== Serum metabolites of aged male mice overexpressing SIRT1, SIRT6 or both, in fed and fasted states ==

Serum was taken from the facial vein of 15-month-old male mice and profiled by untargeted GC-TOF mass spectrometry. The mice were wild type or transgenic overexpressors of SIRT1, SIRT6 or both. SIRT1 and SIRT6 are NAD+-dependent deacylases whose levels respond to nutrient availability, and their overexpression has been linked to better healthspan and, for SIRT6, longer lifespan. Serum was collected in the fed state, after a 4 h morning fast and after a 16 h fast.

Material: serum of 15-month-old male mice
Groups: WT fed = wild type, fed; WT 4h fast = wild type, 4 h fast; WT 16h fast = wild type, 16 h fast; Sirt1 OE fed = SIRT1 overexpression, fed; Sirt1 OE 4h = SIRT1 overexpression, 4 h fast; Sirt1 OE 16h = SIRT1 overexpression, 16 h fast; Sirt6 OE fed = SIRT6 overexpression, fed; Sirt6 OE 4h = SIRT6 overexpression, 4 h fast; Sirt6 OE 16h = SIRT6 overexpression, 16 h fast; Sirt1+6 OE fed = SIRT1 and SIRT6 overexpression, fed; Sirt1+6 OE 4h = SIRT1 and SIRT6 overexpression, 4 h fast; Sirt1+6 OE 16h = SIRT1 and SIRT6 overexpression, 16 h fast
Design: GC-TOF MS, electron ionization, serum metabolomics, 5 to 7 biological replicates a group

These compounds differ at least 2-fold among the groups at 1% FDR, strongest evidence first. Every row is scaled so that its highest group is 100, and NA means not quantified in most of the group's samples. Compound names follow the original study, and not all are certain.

name	WT fed	WT 4h fast	WT 16h fast	Sirt1 OE fed	Sirt1 OE 4h	Sirt1 OE 16h	Sirt6 OE fed	Sirt6 OE 4h	Sirt6 OE 16h	Sirt1+6 OE fed	Sirt1+6 OE 4h	Sirt1+6 OE 16h
3-Hydroxybutyric acid	5	26	100	6	29	53	12	32	70	13	27	76
Glycerol 3-galactoside	100	38	8	83	29	11	84	29	6	56	40	9
Pinitol	100	34	6	70	29	4	95	31	6	42	38	6
Hydrocinnamic acid	69	29	12	78	32	12	100	30	16	37	33	15
N-Acetylglycine	12	38	92	13	53	65	11	30	77	21	44	100
Mannose	29	64	100	22	73	90	30	67	89	32	59	79
p-Tolyl glucuronide	9	20	100	9	40	100	11	38	71	19	35	95
Palmitoleic acid	9	72	47	12	83	33	25	100	75	16	47	67
Gluconic acid	100	45	17	87	36	22	66	30	26	64	41	16
Hippuric acid	97	90	18	87	54	25	100	36	22	59	57	31
Oleic acid	20	56	84	23	66	55	30	100	64	19	48	69
Tyrosine	97	38	45	100	32	44	85	37	51	82	49	51
Glycerol	51	85	85	37	82	64	66	99	100	51	80	85
Proline	100	44	30	97	32	31	79	30	39	76	35	40
2,3-Dihydroxybutanoic acid	36	61	75	41	62	79	41	77	99	45	73	100
Linoleic acid	23	54	95	28	79	56	37	100	78	24	59	87
2-Hydroxybutyric acid	32	38	100	39	26	61	34	60	82	40	41	60
Arachidonic acid	41	76	73	41	91	84	59	97	100	56	61	88
Ornithine	100	51	49	80	46	50	84	51	40	72	45	41
Threonine	84	56	55	91	46	58	100	44	58	96	58	59
Oxalic acid	34	54	90	45	67	100	58	74	62	54	61	89
Valine	100	71	64	100	55	60	93	54	49	87	62	56
N-Methylalanine	31	51	70	50	54	74	55	56	100	67	62	77
Creatinine	26	42	90	58	38	75	38	61	70	69	61	100
Xylose	81	53	36	30	48	38	84	70	40	50	100	47
Gondoic acid	49	81	55	37	77	80	72	100	92	44	73	92
Methionine	100	51	61	97	44	65	87	38	78	95	60	60
Uric acid	56	54	81	42	61	81	46	55	69	56	62	100
Myristic acid	40	65	88	37	84	72	48	100	73	37	57	75
Allantoic acid	75	100	66	36	65	71	33	79	36	35	67	45
Arabitol	100	60	47	64	55	45	90	66	54	96	63	59
Phosphate	56	77	89	46	100	69	44	74	93	66	95	98
Lyxitol	96	59	46	80	54	45	87	68	53	100	58	58

In every genotype the ketone body 3-hydroxybutyric acid is highest after the 16 h fast, and free fatty acids such as oleic and linoleic acid are higher in fasted than fed serum, as expected from lipolysis. Diet-derived plant compounds such as pinitol and glycerol 3-galactoside, along with proline and valine, are highest in the fed state and fall with fasting.